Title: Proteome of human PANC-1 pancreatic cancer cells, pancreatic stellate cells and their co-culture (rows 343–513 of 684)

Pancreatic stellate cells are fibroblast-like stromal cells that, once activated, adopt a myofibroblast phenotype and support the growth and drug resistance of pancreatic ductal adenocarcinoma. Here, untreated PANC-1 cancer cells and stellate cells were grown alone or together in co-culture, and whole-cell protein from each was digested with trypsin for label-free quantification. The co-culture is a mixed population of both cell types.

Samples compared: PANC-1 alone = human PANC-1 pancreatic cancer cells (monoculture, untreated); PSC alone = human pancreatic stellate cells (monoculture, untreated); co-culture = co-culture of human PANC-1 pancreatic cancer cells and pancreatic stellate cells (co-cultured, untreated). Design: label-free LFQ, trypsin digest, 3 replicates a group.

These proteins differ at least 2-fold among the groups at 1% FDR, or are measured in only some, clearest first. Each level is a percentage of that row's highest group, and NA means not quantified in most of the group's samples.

BCAP31 (B-cell receptor-associated protein 31) [P51572]: PANC-1 alone = 100, PSC alone = 29, co-culture = 67; SKP1 (S-phase kinase-associated protein 1) [P63208]: PANC-1 alone = 100, PSC alone = 16, co-culture = 86; SEC23IP (SEC23-interacting protein) [Q9Y6Y8]: PANC-1 alone = 87, PSC alone = 28, co-culture = 100; H1-0 (Histone H1.0) [P07305]: PANC-1 alone = 35, PSC alone = 100, co-culture = 39; SCRN1 (Secernin-1) [Q12765]: PANC-1 alone = 35, PSC alone = 100, co-culture = 45; SARS1 (Serine--tRNA ligase, cytoplasmic) [P49591]: PANC-1 alone = 42, PSC alone = 100, co-culture = 45; TRIM28 (Transcription intermediary factor 1-beta) [Q13263]: PANC-1 alone = 100, PSC alone = 36, co-culture = 98; ARSB (Arylsulfatase B) [P15848]: PANC-1 alone = NA, PSC alone = 100, co-culture = 24; G3BP1 (Ras GTPase-activating protein-binding protein 1) [Q13283]: PANC-1 alone = 100, PSC alone = 33, co-culture = 80; NHERF2 (Na(+)/H(+) exchange regulatory cofactor NHE-RF2) [Q15599]: PANC-1 alone = 25, PSC alone = 100, co-culture = 26; TCEA1 (Transcription elongation factor A protein 1) [P23193]: PANC-1 alone = 100, PSC alone = 35, co-culture = 87; COPA (Coatomer subunit alpha) [P53621]: PANC-1 alone = 100, PSC alone = 28, co-culture = 79; ALYREF (THO complex subunit 4) [Q86V81]: PANC-1 alone = 98, PSC alone = 20, co-culture = 100; RPL23 (Large ribosomal subunit protein uL14) [P62829]: PANC-1 alone = 38, PSC alone = 100, co-culture = 33; FKBP10 (Peptidyl-prolyl cis-trans isomerase FKBP10) [Q96AY3]: PANC-1 alone = 36, PSC alone = 100, co-culture = 82; ANXA6 (Annexin A6) [P08133]: PANC-1 alone = 27, PSC alone = 100, co-culture = 65; PSME2 (Proteasome activator complex subunit 2) [Q9UL46]: PANC-1 alone = 100, PSC alone = 29, co-culture = 89; CD151 (CD151 antigen) [P48509]: PANC-1 alone = 28, PSC alone = 100, co-culture = 27; NAMPT (Nicotinamide phosphoribosyltransferase) [P43490]: PANC-1 alone = 100, PSC alone = 24, co-culture = 61; CLTC (Clathrin heavy chain 1) [Q00610]: PANC-1 alone = 87, PSC alone = 21, co-culture = 100; PPIF (Peptidyl-prolyl cis-trans isomerase F, mitochondrial) [P30405]: PANC-1 alone = 74, PSC alone = 23, co-culture = 100.
USP5 (Ubiquitin carboxyl-terminal hydrolase 5) [P45974]: PANC-1 alone = 89, PSC alone = 35, co-culture = 100; RPS3 (Small ribosomal subunit protein uS3) [P23396]: PANC-1 alone = 30, PSC alone = 100, co-culture = 37; NAP1L1 (Nucleosome assembly protein 1-like 1) [P55209]: PANC-1 alone = 100, PSC alone = 34, co-culture = 76; TTC1 (Tetratricopeptide repeat protein 1) [Q99614]: PANC-1 alone = 100, PSC alone = 23, co-culture = 81; GMFB (Glia maturation factor beta) [P60983]: PANC-1 alone = 34, PSC alone = 100, co-culture = 35; PPP1R14B/PPP1R14C (Protein phosphatase 1 regulatory subunit 14B) [Q96C90]: PANC-1 alone = 32, PSC alone = 100, co-culture = 46; PRDX3 (Thioredoxin-dependent peroxide reductase, mitochondrial) [P30048]: PANC-1 alone = 94, PSC alone = 28, co-culture = 100; MYO1C (Unconventional myosin-Ic) [O00159]: PANC-1 alone = 30, PSC alone = 100, co-culture = 45; SH3GL1 (Endophilin-A2) [Q99961]: PANC-1 alone = 36, PSC alone = 100, co-culture = 45; NPLOC4 (Nuclear protein localization protein 4 homolog) [Q8TAT6]: PANC-1 alone = 100, PSC alone = 20, co-culture = 77; PRPS1 (Ribose-phosphate pyrophosphokinase 1) [P60891]: PANC-1 alone = 100, PSC alone = 35, co-culture = 72; FAM114A1 (Protein NOXP20) [Q8IWE2]: PANC-1 alone = 33, PSC alone = 100, co-culture = 66; ARPC5 (Actin-related protein 2/3 complex subunit 5) [O15511]: PANC-1 alone = 41, PSC alone = 100, co-culture = 49; ACTC1/ACTA1 (Actin, alpha cardiac muscle 1) [P68032]: PANC-1 alone = 31, PSC alone = 100, co-culture = 43; MT1X (Metallothionein-1X) [P80297]: PANC-1 alone = 29, PSC alone = 100, co-culture = 38; PSMA4 (Proteasome subunit alpha type-4) [P25789]: PANC-1 alone = 100, PSC alone = 21, co-culture = 91; TUBA1B/TUBA4A (Tubulin alpha-1B chain) [P68363]: PANC-1 alone = 100, PSC alone = 37, co-culture = 74; ESD (S-formylglutathione hydrolase) [P10768]: PANC-1 alone = 40, PSC alone = 100, co-culture = 42; PPA1 (Inorganic pyrophosphatase) [Q15181]: PANC-1 alone = 100, PSC alone = 33, co-culture = 85; U2AF2 (Splicing factor U2AF 65 kDa subunit) [P26368]: PANC-1 alone = 100, PSC alone = 26, co-culture = 72; SERPINB2 (Plasminogen activator inhibitor 2) [P05120]: PANC-1 alone = NA, PSC alone = 100, co-culture = 33.
NAP1L4 (Nucleosome assembly protein 1-like 4) [Q99733]: PANC-1 alone = 100, PSC alone = 35, co-culture = 84; PAK2 (Serine/threonine-protein kinase PAK 2) [Q13177]: PANC-1 alone = 100, PSC alone = 34, co-culture = 74; HSPA5 (Endoplasmic reticulum chaperone BiP) [P11021]: PANC-1 alone = 43, PSC alone = 100, co-culture = 55; DNAJC8 (DnaJ homolog subfamily C member 8) [O75937]: PANC-1 alone = 100, PSC alone = 35, co-culture = 92; AGA (N(4)-(beta-N-acetylglucosaminyl)-L-asparaginase) [P20933]: PANC-1 alone = 30, PSC alone = 100, co-culture = 32; PGM3 (Phosphoacetylglucosamine mutase) [O95394]: PANC-1 alone = 37, PSC alone = 100, co-culture = 48; AKR1B1 (Aldo-keto reductase family 1 member B1) [P15121]: PANC-1 alone = 32, PSC alone = 100, co-culture = 46; DBN1 (Drebrin) [Q16643]: PANC-1 alone = 40, PSC alone = 100, co-culture = 45; ANXA4 (Annexin A4) [P09525]: PANC-1 alone = 100, PSC alone = 33, co-culture = 90; NME2/NME2P1 (Nucleoside diphosphate kinase B) [P22392]: PANC-1 alone = 94, PSC alone = 43, co-culture = 100; CTSC (Dipeptidyl peptidase 1) [P53634]: PANC-1 alone = 33, PSC alone = 100, co-culture = 46; LRRC47 (Leucine-rich repeat-containing protein 47) [Q8N1G4]: PANC-1 alone = 100, PSC alone = 32, co-culture = 92; PHPT1 (14 kDa phosphohistidine phosphatase) [Q9NRX4]: PANC-1 alone = 40, PSC alone = 100, co-culture = 41; HSPB6 (Heat shock protein beta-6) [O14558]: PANC-1 alone = NA, PSC alone = 100, co-culture = 31; CUTA (Protein CutA) [O60888]: PANC-1 alone = 42, PSC alone = 100, co-culture = 40; RBM3 (RNA-binding protein 3) [P98179]: PANC-1 alone = 86, PSC alone = 36, co-culture = 100; EZR (Ezrin) [P15311]: PANC-1 alone = 100, PSC alone = 39, co-culture = 97; P4HB (Protein disulfide-isomerase) [P07237]: PANC-1 alone = 41, PSC alone = 100, co-culture = 51; NUDC (Nuclear migration protein nudC) [Q9Y266]: PANC-1 alone = 100, PSC alone = 34, co-culture = 88; MVP (Major vault protein) [Q14764]: PANC-1 alone = 43, PSC alone = 100, co-culture = 52; OXCT1 (Succinyl-CoA:3-ketoacid coenzyme A transferase 1, mitochondrial) [P55809]: PANC-1 alone = 37, PSC alone = 100, co-culture = 44.
RPS7 (Small ribosomal subunit protein eS7) [P62081]: PANC-1 alone = 37, PSC alone = 100, co-culture = 38; ARL3 (ADP-ribosylation factor-like protein 3) [P36405]: PANC-1 alone = 100, PSC alone = 31, co-culture = 88; PRDX2 (Peroxiredoxin-2) [P32119]: PANC-1 alone = 31, PSC alone = 100, co-culture = 49; TPM2 (Tropomyosin beta chain) [P07951]: PANC-1 alone = 31, PSC alone = 100, co-culture = 49; STAT1 (Signal transducer and activator of transcription 1-alpha/beta) [P42224]: PANC-1 alone = 85, PSC alone = 25, co-culture = 100; SND1 (Staphylococcal nuclease domain-containing protein 1) [Q7KZF4]: PANC-1 alone = 43, PSC alone = 100, co-culture = 58; BOLA2 (BolA-like protein 2) [Q9H3K6]: PANC-1 alone = 100, PSC alone = 29, co-culture = 78; SUMF2 (Inactive C-alpha-formylglycine-generating enzyme 2) [Q8NBJ7]: PANC-1 alone = 33, PSC alone = 100, co-culture = 38; HAGH (Hydroxyacylglutathione hydrolase, mitochondrial) [Q16775]: PANC-1 alone = 42, PSC alone = 100, co-culture = 44; PSMA3 (Proteasome subunit alpha type-3) [P25788]: PANC-1 alone = 100, PSC alone = 27, co-culture = 97; STIP1 (Stress-induced-phosphoprotein 1) [P31948]: PANC-1 alone = 100, PSC alone = 43, co-culture = 86; EIF3J (Eukaryotic translation initiation factor 3 subunit J) [O75822]: PANC-1 alone = 100, PSC alone = 39, co-culture = 84; MYO1E (Unconventional myosin-Ie) [Q12965]: PANC-1 alone = 32, PSC alone = 100, co-culture = 40; POFUT1 (GDP-fucose protein O-fucosyltransferase 1) [Q9H488]: PANC-1 alone = 100, PSC alone = 25, co-culture = 85; RPS13 (Small ribosomal subunit protein uS15) [P62277]: PANC-1 alone = 40, PSC alone = 100, co-culture = 47; HSPE1 (10 kDa heat shock protein, mitochondrial) [P61604]: PANC-1 alone = 100, PSC alone = 45, co-culture = 89; CRK (Adapter molecule crk) [P46108]: PANC-1 alone = 37, PSC alone = 100, co-culture = 48; SPECC1L (Cytospin-A) [Q69YQ0]: PANC-1 alone = 38, PSC alone = 100, co-culture = 55; PTMS (Parathymosin) [P20962]: PANC-1 alone = 44, PSC alone = 100, co-culture = 39; PA2G4 (Proliferation-associated protein 2G4) [Q9UQ80]: PANC-1 alone = 100, PSC alone = 44, co-culture = 99; PMM2 (Phosphomannomutase 2) [O15305]: PANC-1 alone = 100, PSC alone = 38, co-culture = 92.
LRPAP1 (Alpha-2-macroglobulin receptor-associated protein) [P30533]: PANC-1 alone = 38, PSC alone = 100, co-culture = 38; ECHS1 (Enoyl-CoA hydratase, mitochondrial) [P30084]: PANC-1 alone = 95, PSC alone = 44, co-culture = 100; GRN (Progranulin) [P28799]: PANC-1 alone = 34, PSC alone = 100, co-culture = 39; TPP2 (Tripeptidyl-peptidase 2) [P29144]: PANC-1 alone = 100, PSC alone = 39, co-culture = 84; METAP1 (Methionine aminopeptidase 1) [P53582]: PANC-1 alone = 43, PSC alone = 100, co-culture = 52; CBR1 (Carbonyl reductase [NADPH] 1) [P16152]: PANC-1 alone = 41, PSC alone = 100, co-culture = 68; HSPA1B/HSPA1A (Heat shock 70 kDa protein 1B) [P0DMV9]: PANC-1 alone = 100, PSC alone = 45, co-culture = 78; COLGALT1 (Procollagen galactosyltransferase 1) [Q8NBJ5]: PANC-1 alone = 37, PSC alone = 100, co-culture = 45; PFDN5 (Prefoldin subunit 5) [Q99471]: PANC-1 alone = 100, PSC alone = 39, co-culture = 90; SERBP1 (SERPINE1 mRNA-binding protein 1) [Q8NC51]: PANC-1 alone = 45, PSC alone = 100, co-culture = 53; DBNL (Drebrin-like protein) [Q9UJU6]: PANC-1 alone = 38, PSC alone = 100, co-culture = 40; PPP2R1A (Serine/threonine-protein phosphatase 2A 65 kDa regulatory subunit A alpha isoform) [P30153]: PANC-1 alone = 100, PSC alone = 29, co-culture = 72; GOPC (Golgi-associated PDZ and coiled-coil motif-containing protein) [Q9HD26]: PANC-1 alone = 42, PSC alone = 100, co-culture = 51; CAND1 (Cullin-associated NEDD8-dissociated protein 1) [Q86VP6]: PANC-1 alone = 100, PSC alone = 36, co-culture = 79; PSME1 (Proteasome activator complex subunit 1) [Q06323]: PANC-1 alone = 100, PSC alone = 40, co-culture = 88; PYCR1 (Pyrroline-5-carboxylate reductase 1, mitochondrial) [P32322]: PANC-1 alone = 97, PSC alone = 32, co-culture = 100; TBCB (Tubulin-folding cofactor B) [Q99426]: PANC-1 alone = 100, PSC alone = 44, co-culture = 82; HDLBP (Vigilin) [Q00341]: PANC-1 alone = 47, PSC alone = 100, co-culture = 59; EEF1G (Elongation factor 1-gamma) [P26641]: PANC-1 alone = 100, PSC alone = 48, co-culture = 87; PAWR (PRKC apoptosis WT1 regulator protein) [Q96IZ0]: PANC-1 alone = 38, PSC alone = 100, co-culture = 45; SEC13 (Protein SEC13 homolog) [P55735]: PANC-1 alone = 43, PSC alone = 100, co-culture = 60.
TARDBP (TAR DNA-binding protein 43) [Q13148]: PANC-1 alone = 100, PSC alone = 38, co-culture = 69; SNX12 (Sorting nexin-12) [Q9UMY4]: PANC-1 alone = 74, PSC alone = 32, co-culture = 100; AHCY (Adenosylhomocysteinase) [P23526]: PANC-1 alone = 100, PSC alone = 44, co-culture = 94; PLOD1 (Procollagen-lysine,2-oxoglutarate 5-dioxygenase 1) [Q02809]: PANC-1 alone = 38, PSC alone = 100, co-culture = 49; TPI1 (Triosephosphate isomerase) [P60174]: PANC-1 alone = 49, PSC alone = 100, co-culture = 57; RPS28 (Small ribosomal subunit protein eS28) [P62857]: PANC-1 alone = 32, PSC alone = 100, co-culture = 37; HIBADH (3-hydroxyisobutyrate dehydrogenase, mitochondrial) [P31937]: PANC-1 alone = 42, PSC alone = 100, co-culture = 49; PSAP (Prosaposin) [P07602]: PANC-1 alone = 100, PSC alone = 47, co-culture = 91; HP1BP3 (Heterochromatin protein 1-binding protein 3) [Q5SSJ5]: PANC-1 alone = 49, PSC alone = 100, co-culture = 45; HSP90B1 (Endoplasmin) [P14625]: PANC-1 alone = 49, PSC alone = 100, co-culture = 65; RHOC (Rho-related GTP-binding protein RhoC) [P08134]: PANC-1 alone = 97, PSC alone = 39, co-culture = 100; JPT1 (Jupiter microtubule associated homolog 1) [Q9UK76]: PANC-1 alone = 100, PSC alone = 38, co-culture = 85; RPS2 (Small ribosomal subunit protein uS5) [P15880]: PANC-1 alone = 48, PSC alone = 100, co-culture = 53; GSR (Glutathione reductase, mitochondrial) [P00390]: PANC-1 alone = 40, PSC alone = 100, co-culture = 50; GNG12 (Guanine nucleotide-binding protein G(I)/G(S)/G(O) subunit gamma-12) [Q9UBI6]: PANC-1 alone = 32, PSC alone = 100, co-culture = 52; ATP5F1A (ATP synthase F(1) complex subunit alpha, mitochondrial) [P25705]: PANC-1 alone = 100, PSC alone = 42, co-culture = 76; S100A11 (Protein S100-A11) [P31949]: PANC-1 alone = 46, PSC alone = 100, co-culture = 50; EPRS1 (Bifunctional glutamate/proline--tRNA ligase) [P07814]: PANC-1 alone = 100, PSC alone = 39, co-culture = 91; ARCN1 (Coatomer subunit delta) [P48444]: PANC-1 alone = 100, PSC alone = 46, co-culture = 86; ROCK2 (Rho-associated protein kinase 2) [O75116]: PANC-1 alone = 95, PSC alone = 29, co-culture = 100; RPS4X (Small ribosomal subunit protein eS4, X isoform) [P62701]: PANC-1 alone = 49, PSC alone = 100, co-culture = 50.
UBA52/UBB/UBC (Ubiquitin-ribosomal protein eL40 fusion protein) [P62987]: PANC-1 alone = 32, PSC alone = 100, co-culture = 32; LDHB (L-lactate dehydrogenase B chain) [P07195]: PANC-1 alone = 100, PSC alone = 40, co-culture = 97; P3H1 (Prolyl 3-hydroxylase 1) [Q32P28]: PANC-1 alone = 35, PSC alone = 100, co-culture = 46; LGMN (Legumain) [Q99538]: PANC-1 alone = NA, PSC alone = 100, co-culture = 32; H1-2 (Histone H1.2) [P16403]: PANC-1 alone = 36, PSC alone = 100, co-culture = 35; FKBP3 (Peptidyl-prolyl cis-trans isomerase FKBP3) [Q00688]: PANC-1 alone = 49, PSC alone = 100, co-culture = 52; PRKCSH (Glucosidase 2 subunit beta) [P14314]: PANC-1 alone = 42, PSC alone = 100, co-culture = 43; KARS1 (Lysine--tRNA ligase) [Q15046]: PANC-1 alone = 100, PSC alone = 31, co-culture = 94; DENR (Density-regulated protein) [O43583]: PANC-1 alone = 45, PSC alone = 100, co-culture = 41; CLTA (Clathrin light chain A) [P09496]: PANC-1 alone = 86, PSC alone = 49, co-culture = 100; STAM (Signal transducing adapter molecule 1) [Q92783]: PANC-1 alone = 44, PSC alone = 100, co-culture = 50; KPNB1 (Importin subunit beta-1) [Q14974]: PANC-1 alone = 100, PSC alone = 49, co-culture = 84; VAT1 (Synaptic vesicle membrane protein VAT-1 homolog) [Q99536]: PANC-1 alone = 41, PSC alone = 100, co-culture = 70; SF3A2 (Splicing factor 3A subunit 2) [Q15428]: PANC-1 alone = 100, PSC alone = 39, co-culture = 88; ELOC (Elongin-C) [Q15369]: PANC-1 alone = 100, PSC alone = 45, co-culture = 91; RPS27A (Ubiquitin-ribosomal protein eS31 fusion protein) [P62979]: PANC-1 alone = 49, PSC alone = 100, co-culture = 48; HEXB (Beta-hexosaminidase subunit beta) [P07686]: PANC-1 alone = 47, PSC alone = 100, co-culture = 54; CAPN2 (Calpain-2 catalytic subunit) [P17655]: PANC-1 alone = 88, PSC alone = 34, co-culture = 100; TMEM263 (Transmembrane protein 263) [Q8WUH6]: PANC-1 alone = 44, PSC alone = 100, co-culture = 62; CZIB (CXXC motif containing zinc binding protein) [Q9NWV4]: PANC-1 alone = 47, PSC alone = 100, co-culture = 47; YWHAH (14-3-3 protein eta) [Q04917]: PANC-1 alone = 47, PSC alone = 100, co-culture = 54.
CYCS (Cytochrome c) [P99999]: PANC-1 alone = 43, PSC alone = 100, co-culture = 45; RACK1 (Small ribosomal subunit protein RACK1) [P63244]: PANC-1 alone = 34, PSC alone = 100, co-culture = 39; TRIP6 (Thyroid receptor-interacting protein 6) [Q15654]: PANC-1 alone = NA, PSC alone = 100, co-culture = 42; SETD7 (Histone-lysine N-methyltransferase SETD7) [Q8WTS6]: PANC-1 alone = 46, PSC alone = NA, co-culture = 100; EIF3G (Eukaryotic translation initiation factor 3 subunit G) [O75821]: PANC-1 alone = 100, PSC alone = 42, co-culture = 89; ECI2 (Enoyl-CoA delta isomerase 2) [O75521]: PANC-1 alone = 39, PSC alone = 100, co-culture = 55; SGTA (Small glutamine-rich tetratricopeptide repeat-containing protein alpha) [O43765]: PANC-1 alone = 99, PSC alone = 48, co-culture = 100; GOT2 (Aspartate aminotransferase, mitochondrial) [P00505]: PANC-1 alone = 99, PSC alone = 43, co-culture = 100; EIF1AX/EIF1AY (Eukaryotic translation initiation factor 1A, X-chromosomal) [P47813]: PANC-1 alone = 37, PSC alone = 100, co-culture = 43; HMGA1 (High mobility group protein HMG-I/HMG-Y) [P17096]: PANC-1 alone = 41, PSC alone = 100, co-culture = 61; ANXA11 (Annexin A11) [P50995]: PANC-1 alone = 47, PSC alone = 100, co-culture = 53; TGM2 (Protein-glutamine gamma-glutamyltransferase 2) [P21980]: PANC-1 alone = 100, PSC alone = 40, co-culture = 94; HTATIP2 (Protein HTATIP2) [Q9BUP3]: PANC-1 alone = 100, PSC alone = NA, co-culture = 36; GNPNAT1 (Glucosamine 6-phosphate N-acetyltransferase) [Q96EK6]: PANC-1 alone = 38, PSC alone = 100, co-culture = 44; S100A4 (Protein S100-A4) [P26447]: PANC-1 alone = 100, PSC alone = 45, co-culture = 88; PDLIM1 (PDZ and LIM domain protein 1) [O00151]: PANC-1 alone = 47, PSC alone = 100, co-culture = 52; PPP1R2/PPP1R2B (Protein phosphatase inhibitor 2) [P41236]: PANC-1 alone = 50, PSC alone = 100, co-culture = 47; RPS14 (Small ribosomal subunit protein uS11) [P62263]: PANC-1 alone = 38, PSC alone = 100, co-culture = 47; FARSB (Phenylalanine--tRNA ligase beta subunit) [Q9NSD9]: PANC-1 alone = 92, PSC alone = 38, co-culture = 100; RPS15A (Small ribosomal subunit protein uS8) [P62244]: PANC-1 alone = 41, PSC alone = 100, co-culture = 55; PAFAH1B2 (Platelet-activating factor acetylhydrolase IB subunit alpha2) [P68402]: PANC-1 alone = 100, PSC alone = 36, co-culture = 85.
PFN2 (Profilin-2) [P35080]: PANC-1 alone = 44, PSC alone = 100, co-culture = 49; TXN2 (Thioredoxin, mitochondrial) [Q99757]: PANC-1 alone = 42, PSC alone = 100, co-culture = 43; PRKAR2A (cAMP-dependent protein kinase type II-alpha regulatory subunit) [P13861]: PANC-1 alone = 94, PSC alone = 45, co-culture = 100.